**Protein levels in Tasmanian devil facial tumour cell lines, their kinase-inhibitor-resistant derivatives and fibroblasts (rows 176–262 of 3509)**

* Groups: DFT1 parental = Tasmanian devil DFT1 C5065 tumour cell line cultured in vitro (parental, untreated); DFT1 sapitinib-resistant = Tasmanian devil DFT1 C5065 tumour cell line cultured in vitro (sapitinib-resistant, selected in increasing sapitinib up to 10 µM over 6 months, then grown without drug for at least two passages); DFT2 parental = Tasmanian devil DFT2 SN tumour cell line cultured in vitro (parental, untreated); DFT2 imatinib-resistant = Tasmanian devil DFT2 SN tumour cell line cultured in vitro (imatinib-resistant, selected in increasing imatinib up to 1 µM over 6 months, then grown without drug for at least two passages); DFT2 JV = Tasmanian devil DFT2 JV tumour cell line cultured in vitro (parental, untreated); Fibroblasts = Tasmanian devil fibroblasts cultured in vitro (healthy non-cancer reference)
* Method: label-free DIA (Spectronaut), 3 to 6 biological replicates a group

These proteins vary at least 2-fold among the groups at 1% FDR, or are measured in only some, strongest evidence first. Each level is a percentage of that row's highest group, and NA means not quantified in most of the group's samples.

* TKT, Transketolase signature 1 domain-containing protein [A0A7N4Q2A6] — DFT1 parental = 76, DFT1 sapitinib-resistant = 84, DFT2 parental = 34, DFT2 imatinib-resistant = 15, DFT2 JV = 38, Fibroblasts = 100
* YWHAH, Tyrosine 3-monooxygenase/tryptophan 5-monooxygenase activation protein eta [A0A7N4P493] — DFT1 parental = 20, DFT1 sapitinib-resistant = 20, DFT2 parental = 91, DFT2 imatinib-resistant = 100, DFT2 JV = 71, Fibroblasts = 91
* GPD1L, Glycerol-3-phosphate dehydrogenase [A0A7N4P239] — DFT1 parental = 76, DFT1 sapitinib-resistant = 100, DFT2 parental = 30, DFT2 imatinib-resistant = 28, DFT2 JV = 22, Fibroblasts = 14
* ITPRIP, Inositol 1,4,5-trisphosphate receptor interacting protein [A0A7N4NUY5] — DFT1 parental = 100, DFT1 sapitinib-resistant = 54, DFT2 parental = 13, DFT2 imatinib-resistant = 17, DFT2 JV = 15, Fibroblasts = 88
* ATP11B, Phospholipid-transporting ATPase [A0A7N4P491] — DFT1 parental = 14, DFT1 sapitinib-resistant = 15, DFT2 parental = 38, DFT2 imatinib-resistant = 47, DFT2 JV = 36, Fibroblasts = 100
* CHID1, GH18 domain-containing protein [A0A7N4UYK4] — DFT1 parental = 18, DFT1 sapitinib-resistant = 14, DFT2 parental = 18, DFT2 imatinib-resistant = 13, DFT2 JV = 15, Fibroblasts = 100
* EPHA2, receptor protein-tyrosine kinase [G3WDU5] — DFT1 parental = 12, DFT1 sapitinib-resistant = 8, DFT2 parental = 15, DFT2 imatinib-resistant = 15, DFT2 JV = 24, Fibroblasts = 100
* MAPK1, mitogen-activated protein kinase [A0A7N4P2U5] — DFT1 parental = 14, DFT1 sapitinib-resistant = 24, DFT2 parental = 100, DFT2 imatinib-resistant = 72, DFT2 JV = 83, Fibroblasts = 88
* FKBP14, peptidylprolyl isomerase [A0A7N4PFE3] — DFT1 parental = 7, DFT1 sapitinib-resistant = NA, DFT2 parental = 45, DFT2 imatinib-resistant = 51, DFT2 JV = 59, Fibroblasts = 100
* SDC2, Syndecan [G3W2N6] — DFT1 parental = 25, DFT1 sapitinib-resistant = 20, DFT2 parental = 5, DFT2 imatinib-resistant = 8, DFT2 JV = 16, Fibroblasts = 100
* HACL1, 2-hydroxyacyl-CoA lyase 1 [G3VL38] — DFT1 parental = 69, DFT1 sapitinib-resistant = 100, DFT2 parental = 55, DFT2 imatinib-resistant = 53, DFT2 JV = 41, Fibroblasts = 17
* AFAP1L2, Actin filament associated protein 1 like 2 [G3WK27] — DFT1 parental = 100, DFT1 sapitinib-resistant = 65, DFT2 parental = 37, DFT2 imatinib-resistant = 48, DFT2 JV = 41, Fibroblasts = 7
* CMBL, Carboxymethylenebutenolidase homolog [A0A7N4PVJ4] — DFT1 parental = 7, DFT1 sapitinib-resistant = 6, DFT2 parental = 100, DFT2 imatinib-resistant = 44, DFT2 JV = 82, Fibroblasts = 8
* TMTC2, dolichyl-phosphate-mannose--protein mannosyltransferase [A0A7N4PB93] — DFT1 parental = 13, DFT1 sapitinib-resistant = 11, DFT2 parental = 91, DFT2 imatinib-resistant = 79, DFT2 JV = 100, Fibroblasts = 17
* CUL1, Cullin 1 [G3WZI9] — DFT1 parental = 21, DFT1 sapitinib-resistant = 24, DFT2 parental = 100, DFT2 imatinib-resistant = 97, DFT2 JV = 87, Fibroblasts = 88
* CDK18, Cyclin dependent kinase 18 [G3WR55] — DFT1 parental = 10, DFT1 sapitinib-resistant = 14, DFT2 parental = 6, DFT2 imatinib-resistant = 2, DFT2 JV = 6, Fibroblasts = 100
* FZD2, Frizzled-2 [A0A7N4NR23] — DFT1 parental = 5, DFT1 sapitinib-resistant = 5, DFT2 parental = 7, DFT2 imatinib-resistant = 6, DFT2 JV = 8, Fibroblasts = 100
* RRAS2, RAS related 2 [A0A7N4UWX6] — DFT1 parental = 44, DFT1 sapitinib-resistant = 31, DFT2 parental = 15, DFT2 imatinib-resistant = 12, DFT2 JV = 18, Fibroblasts = 100
* RCSD1, RCSD domain containing 1 [G3X3G3] — DFT1 parental = NA, DFT1 sapitinib-resistant = NA, DFT2 parental = 56, DFT2 imatinib-resistant = 100, DFT2 JV = 28, Fibroblasts = 4
* AGFG1, ArfGAP with FG repeats 1 [A0A7N4P9T7] — DFT1 parental = 24, DFT1 sapitinib-resistant = 26, DFT2 parental = 18, DFT2 imatinib-resistant = 16, DFT2 JV = 18, Fibroblasts = 100
* MYO1C, Myosin IC [A0A7N4NV59] — DFT1 parental = 16, DFT1 sapitinib-resistant = 8, DFT2 parental = 36, DFT2 imatinib-resistant = 19, DFT2 JV = 35, Fibroblasts = 100
* TANC2, Tetratricopeptide repeat, ankyrin repeat and coiled-coil containing 2 [A0A7N4NNZ1] — DFT1 parental = 76, DFT1 sapitinib-resistant = 100, DFT2 parental = 14, DFT2 imatinib-resistant = 23, DFT2 JV = 20, Fibroblasts = 20
* FBXO7, F-box protein 7 [A0A7N4NR36] — DFT1 parental = 53, DFT1 sapitinib-resistant = 58, DFT2 parental = 56, DFT2 imatinib-resistant = 100, DFT2 JV = 44, Fibroblasts = 7
* SYNPO, Synaptopodin [A0A7N4Q1T1] — DFT1 parental = 16, DFT1 sapitinib-resistant = 16, DFT2 parental = 10, DFT2 imatinib-resistant = 9, DFT2 JV = 13, Fibroblasts = 100
* GLIPR2, SCP domain-containing protein [A0A7N4V556] — DFT1 parental = 9, DFT1 sapitinib-resistant = 8, DFT2 parental = 28, DFT2 imatinib-resistant = 18, DFT2 JV = 18, Fibroblasts = 100
* PANK4, 4'-phosphopantetheine phosphatase [G3WMU1] — DFT1 parental = 100, DFT1 sapitinib-resistant = 83, DFT2 parental = 20, DFT2 imatinib-resistant = 22, DFT2 JV = 16, Fibroblasts = 20
* C2H20orf27, Adipose-secreted signaling protein [A0A7N4PE75] — DFT1 parental = 55, DFT1 sapitinib-resistant = 74, DFT2 parental = 100, DFT2 imatinib-resistant = 64, DFT2 JV = 51, Fibroblasts = 8
* COL1A2, Fibrillar collagen NC1 domain-containing protein [G3VSR0] — DFT1 parental = NA, DFT1 sapitinib-resistant = 2, DFT2 parental = 3, DFT2 imatinib-resistant = 3, DFT2 JV = 21, Fibroblasts = 100
* FSCN1, Fascin [G3VLI9] — DFT1 parental = 100, DFT1 sapitinib-resistant = 64, DFT2 parental = 7, DFT2 imatinib-resistant = 16, DFT2 JV = 9, Fibroblasts = 81
* MPC2, Mitochondrial pyruvate carrier [A0A7N4NGY3] — DFT1 parental = 100, DFT1 sapitinib-resistant = 74, DFT2 parental = 15, DFT2 imatinib-resistant = 19, DFT2 JV = 19, Fibroblasts = 57
* TPBG, Trophoblast glycoprotein [A0A7N4NI15] — DFT1 parental = 15, DFT1 sapitinib-resistant = 11, DFT2 parental = 33, DFT2 imatinib-resistant = 100, DFT2 JV = 77, Fibroblasts = 40
* LCP1, Lymphocyte cytosolic protein 1 [G3WJN6] — DFT1 parental = 8, DFT1 sapitinib-resistant = 9, DFT2 parental = 21, DFT2 imatinib-resistant = 19, DFT2 JV = 18, Fibroblasts = 100
* TGFB1I1, Transforming growth factor beta-1-induced transcript 1 protein [A0A7N4P297] — DFT1 parental = NA, DFT1 sapitinib-resistant = 7, DFT2 parental = 14, DFT2 imatinib-resistant = 5, DFT2 JV = 21, Fibroblasts = 100
* TDRKH, Tudor and KH domain containing [A0A7N4NNT9] — DFT1 parental = 42, DFT1 sapitinib-resistant = 100, DFT2 parental = 10, DFT2 imatinib-resistant = 59, DFT2 JV = 29, Fibroblasts = NA
* PRXL2B, Peroxiredoxin like 2B [A0A7N4V681] — DFT1 parental = 100, DFT1 sapitinib-resistant = 71, DFT2 parental = 9, DFT2 imatinib-resistant = 13, DFT2 JV = 14, Fibroblasts = 28
* ITPR1, Inositol 1,4,5-trisphosphate receptor type 1 [G3WHC9] — DFT1 parental = 100, DFT1 sapitinib-resistant = 72, DFT2 parental = 5, DFT2 imatinib-resistant = 6, DFT2 JV = 17, Fibroblasts = 88
* ACP6, Acid phosphatase 6, lysophosphatidic [G3X0W5] — DFT1 parental = 12, DFT1 sapitinib-resistant = 14, DFT2 parental = 70, DFT2 imatinib-resistant = 68, DFT2 JV = 58, Fibroblasts = 100
* GCA, Grancalcin [A0A7N4NKJ1] — DFT1 parental = 86, DFT1 sapitinib-resistant = 100, DFT2 parental = 40, DFT2 imatinib-resistant = 27, DFT2 JV = 33, Fibroblasts = 12
* LAMA4, Laminin subunit alpha 4 [A0A7N4PQA1] — DFT1 parental = 54, DFT1 sapitinib-resistant = 38, DFT2 parental = 45, DFT2 imatinib-resistant = 100, DFT2 JV = 61, Fibroblasts = 7
* XIRP1, Xin actin binding repeat containing 1 [A0A7N4PKM3] — DFT1 parental = 5, DFT1 sapitinib-resistant = 7, DFT2 parental = 12, DFT2 imatinib-resistant = 100, DFT2 JV = 9, Fibroblasts = 5
* CHDH, Choline dehydrogenase [A0A7N4PS38] — DFT1 parental = 68, DFT1 sapitinib-resistant = 100, DFT2 parental = 31, DFT2 imatinib-resistant = 28, DFT2 JV = 37, Fibroblasts = 7
* AIFM1, Apoptosis inducing factor mitochondria associated 1 [A0A7N4NKH3] — DFT1 parental = 100, DFT1 sapitinib-resistant = 92, DFT2 parental = 33, DFT2 imatinib-resistant = 27, DFT2 JV = 28, Fibroblasts = 23
* PHYKPL, 5-phosphohydroxy-L-lysine phospho-lyase [A0A7N4PFL5] — DFT1 parental = 13, DFT1 sapitinib-resistant = 16, DFT2 parental = 83, DFT2 imatinib-resistant = 84, DFT2 JV = 65, Fibroblasts = 100
* PRDX2, Peroxiredoxin 2 [G3WSH0] — DFT1 parental = 98, DFT1 sapitinib-resistant = 100, DFT2 parental = 14, DFT2 imatinib-resistant = 19, DFT2 JV = 6, Fibroblasts = 30
* MAPKAPK2, non-specific serine/threonine protein kinase [G3X0D0] — DFT1 parental = 17, DFT1 sapitinib-resistant = 16, DFT2 parental = 28, DFT2 imatinib-resistant = 29, DFT2 JV = 30, Fibroblasts = 100
* G3VCT0, Ribosome binding factor A — DFT1 parental = 100, DFT1 sapitinib-resistant = 96, DFT2 parental = 20, DFT2 imatinib-resistant = 29, DFT2 JV = 26, Fibroblasts = 12
* CHPF, Hexosyltransferase [A0A7N4P6L0] — DFT1 parental = 28, DFT1 sapitinib-resistant = 34, DFT2 parental = 15, DFT2 imatinib-resistant = 16, DFT2 JV = 17, Fibroblasts = 100
* ALDOC, Fructose-bisphosphate aldolase [G3WLW0] — DFT1 parental = 75, DFT1 sapitinib-resistant = 100, DFT2 parental = 6, DFT2 imatinib-resistant = 10, DFT2 JV = 13, Fibroblasts = 22
* DIAPH1, Diaphanous related formin 1 [G3WA19] — DFT1 parental = 34, DFT1 sapitinib-resistant = 32, DFT2 parental = 22, DFT2 imatinib-resistant = 10, DFT2 JV = 23, Fibroblasts = 100
* CNN2, Calponin [A0A7N4P186] — DFT1 parental = 29, DFT1 sapitinib-resistant = 25, DFT2 parental = 4, DFT2 imatinib-resistant = 7, DFT2 JV = 7, Fibroblasts = 100
* NUDT9, Nudix hydrolase 9 [A0A7N4NKI6] — DFT1 parental = 100, DFT1 sapitinib-resistant = 73, DFT2 parental = 29, DFT2 imatinib-resistant = 14, DFT2 JV = 29, Fibroblasts = 87
* FKBP10, peptidylprolyl isomerase [G3VJU8] — DFT1 parental = 15, DFT1 sapitinib-resistant = 14, DFT2 parental = 27, DFT2 imatinib-resistant = 31, DFT2 JV = 30, Fibroblasts = 100
* LOC100922058, Solute carrier family 25 member 10 [G3WF96] — DFT1 parental = 83, DFT1 sapitinib-resistant = 100, DFT2 parental = 22, DFT2 imatinib-resistant = 20, DFT2 JV = 22, Fibroblasts = 25
* FRA10AC1, FRA10A associated CGG repeat 1 [A0A7N4PAW1] — DFT1 parental = 100, DFT1 sapitinib-resistant = 88, DFT2 parental = 24, DFT2 imatinib-resistant = 39, DFT2 JV = 39, Fibroblasts = 3
* DLG5, Discs large MAGUK scaffold protein 5 [G3VS30] — DFT1 parental = 72, DFT1 sapitinib-resistant = 100, DFT2 parental = 12, DFT2 imatinib-resistant = 13, DFT2 JV = 15, Fibroblasts = 22
* SORBS1, Sorbin and SH3 domain containing 1 [A0A7N4V862] — DFT1 parental = 24, DFT1 sapitinib-resistant = 18, DFT2 parental = 73, DFT2 imatinib-resistant = 100, DFT2 JV = 63, Fibroblasts = 14
* MTHFD1L, formate--tetrahydrofolate ligase [G3W9I4] — DFT1 parental = 33, DFT1 sapitinib-resistant = 28, DFT2 parental = 52, DFT2 imatinib-resistant = 100, DFT2 JV = 63, Fibroblasts = 12
* SLITRK2, SLIT and NTRK like family member 2 [A0A7N4UY25] — DFT1 parental = 5, DFT1 sapitinib-resistant = 2, DFT2 parental = 56, DFT2 imatinib-resistant = 100, DFT2 JV = 51, Fibroblasts = NA
* ANO1, Anoctamin [G3VCA1] — DFT1 parental = 2, DFT1 sapitinib-resistant = 3, DFT2 parental = 2, DFT2 imatinib-resistant = NA, DFT2 JV = 2, Fibroblasts = 100
* HDAC5, Histone deacetylase [A0A7N4PFN0] — DFT1 parental = 100, DFT1 sapitinib-resistant = 86, DFT2 parental = 12, DFT2 imatinib-resistant = 12, DFT2 JV = 14, Fibroblasts = 15
* MYL6, EF-hand domain-containing protein [A0A7N4V4L4] — DFT1 parental = 17, DFT1 sapitinib-resistant = 16, DFT2 parental = 28, DFT2 imatinib-resistant = 25, DFT2 JV = 25, Fibroblasts = 100
* PIK3R1, Phosphatidylinositol 3-kinase regulatory subunit alpha [G3W1N3] — DFT1 parental = 35, DFT1 sapitinib-resistant = 28, DFT2 parental = 73, DFT2 imatinib-resistant = 100, DFT2 JV = 47, Fibroblasts = 15
* SOWAHC, Sosondowah ankyrin repeat domain family member C [A0A7N4PYH4] — DFT1 parental = 59, DFT1 sapitinib-resistant = 100, DFT2 parental = 8, DFT2 imatinib-resistant = 8, DFT2 JV = 7, Fibroblasts = 18
* PDK2, Protein-serine/threonine kinase [G3WI52] — DFT1 parental = 100, DFT1 sapitinib-resistant = 96, DFT2 parental = 20, DFT2 imatinib-resistant = 21, DFT2 JV = 24, Fibroblasts = 23
* PDCD6IP, BRO1 domain-containing protein [G3VD27] — DFT1 parental = 94, DFT1 sapitinib-resistant = 100, DFT2 parental = 27, DFT2 imatinib-resistant = 22, DFT2 JV = 36, Fibroblasts = 71
* PDGFRB, receptor protein-tyrosine kinase [G3WXF6] — DFT1 parental = 77, DFT1 sapitinib-resistant = 100, DFT2 parental = 20, DFT2 imatinib-resistant = 15, DFT2 JV = 14, Fibroblasts = 68
* SLC44A2, Choline transporter-like protein [A0A7N4NJJ1] — DFT1 parental = 5, DFT1 sapitinib-resistant = 8, DFT2 parental = 13, DFT2 imatinib-resistant = 14, DFT2 JV = 18, Fibroblasts = 100
* GALNT2, Polypeptide N-acetylgalactosaminyltransferase [G3WVA5] — DFT1 parental = 59, DFT1 sapitinib-resistant = 54, DFT2 parental = 19, DFT2 imatinib-resistant = 22, DFT2 JV = 20, Fibroblasts = 100
* RASAL2, RAS protein activator like 2 [A0A7N4NJH1] — DFT1 parental = 46, DFT1 sapitinib-resistant = 36, DFT2 parental = 10, DFT2 imatinib-resistant = 13, DFT2 JV = 20, Fibroblasts = 100
* AIF1L, EF-hand domain-containing protein [A0A7N4P064] — DFT1 parental = 11, DFT1 sapitinib-resistant = 2, DFT2 parental = 100, DFT2 imatinib-resistant = 100, DFT2 JV = 47, Fibroblasts = 73
* DCAKD, Dephospho-CoA kinase domain containing [G3W899] — DFT1 parental = 64, DFT1 sapitinib-resistant = 100, DFT2 parental = 15, DFT2 imatinib-resistant = 8, DFT2 JV = 15, Fibroblasts = 47
* SLC25A22, Solute carrier family 25 member 22 [A0A7N4NKR6] — DFT1 parental = 30, DFT1 sapitinib-resistant = 16, DFT2 parental = 12, DFT2 imatinib-resistant = 9, DFT2 JV = 11, Fibroblasts = 100
* TOR1AIP1, Torsin 1A interacting protein 1 [A0A7N4PB79] — DFT1 parental = 27, DFT1 sapitinib-resistant = 27, DFT2 parental = 19, DFT2 imatinib-resistant = 18, DFT2 JV = 24, Fibroblasts = 100
* PACSIN3, Protein kinase C and casein kinase substrate in neurons 3 [A0A7N4NQB1] — DFT1 parental = 84, DFT1 sapitinib-resistant = 72, DFT2 parental = 100, DFT2 imatinib-resistant = 91, DFT2 JV = 93, Fibroblasts = 17
* GMPR, GMP reductase [A0A7N4UXS4] — DFT1 parental = 10, DFT1 sapitinib-resistant = 16, DFT2 parental = 33, DFT2 imatinib-resistant = 26, DFT2 JV = 32, Fibroblasts = 100
* GYG1, Glycogenin 1 [G3VIF0] — DFT1 parental = 11, DFT1 sapitinib-resistant = 15, DFT2 parental = 11, DFT2 imatinib-resistant = 6, DFT2 JV = 18, Fibroblasts = 100
* TIMP2, TIMP metallopeptidase inhibitor 2 [A0A7N4P260] — DFT1 parental = 9, DFT1 sapitinib-resistant = 21, DFT2 parental = 53, DFT2 imatinib-resistant = 100, DFT2 JV = 49, Fibroblasts = 54
* NUDT16, Nudix hydrolase domain-containing protein [G3VTX0] — DFT1 parental = 100, DFT1 sapitinib-resistant = 95, DFT2 parental = 20, DFT2 imatinib-resistant = 12, DFT2 JV = 18, Fibroblasts = 18
* XPR1, Solute carrier family 53 member 1 [G3VTG6] — DFT1 parental = 31, DFT1 sapitinib-resistant = 32, DFT2 parental = 13, DFT2 imatinib-resistant = 17, DFT2 JV = 22, Fibroblasts = 100
* MOV10, RNA helicase [G3VBE9] — DFT1 parental = 18, DFT1 sapitinib-resistant = 17, DFT2 parental = 53, DFT2 imatinib-resistant = 39, DFT2 JV = 49, Fibroblasts = 100
* DNAJC3, DnaJ heat shock protein family (Hsp40) member C3 [G3WIW1] — DFT1 parental = 22, DFT1 sapitinib-resistant = 21, DFT2 parental = 62, DFT2 imatinib-resistant = 65, DFT2 JV = 65, Fibroblasts = 100
* TMBIM6, Bax inhibitor 1 [A0A7N4NYB3] — DFT1 parental = 100, DFT1 sapitinib-resistant = 84, DFT2 parental = 17, DFT2 imatinib-resistant = 16, DFT2 JV = 29, Fibroblasts = 58
* MYL12A, Myosin light chain 12A [G3W9Q9] — DFT1 parental = 16, DFT1 sapitinib-resistant = 16, DFT2 parental = 28, DFT2 imatinib-resistant = 27, DFT2 JV = 27, Fibroblasts = 100
* EEF1B2, Elongation factor 1-beta [A0A7N4NMF3] — DFT1 parental = 17, DFT1 sapitinib-resistant = 17, DFT2 parental = 63, DFT2 imatinib-resistant = 82, DFT2 JV = 81, Fibroblasts = 100
* CHST7, Sulfotransferase [A0A7N4PIY2] — DFT1 parental = 8, DFT1 sapitinib-resistant = 16, DFT2 parental = NA, DFT2 imatinib-resistant = 4, DFT2 JV = 4, Fibroblasts = 100
* LOC100914943, NTF2-related export protein [A0A7N4P5L2] — DFT1 parental = 84, DFT1 sapitinib-resistant = 100, DFT2 parental = 16, DFT2 imatinib-resistant = 14, DFT2 JV = 14, Fibroblasts = 18
* DNASE1L1, Deoxyribonuclease [G3VF37] — DFT1 parental = 31, DFT1 sapitinib-resistant = 26, DFT2 parental = 13, DFT2 imatinib-resistant = 8, DFT2 JV = 16, Fibroblasts = 100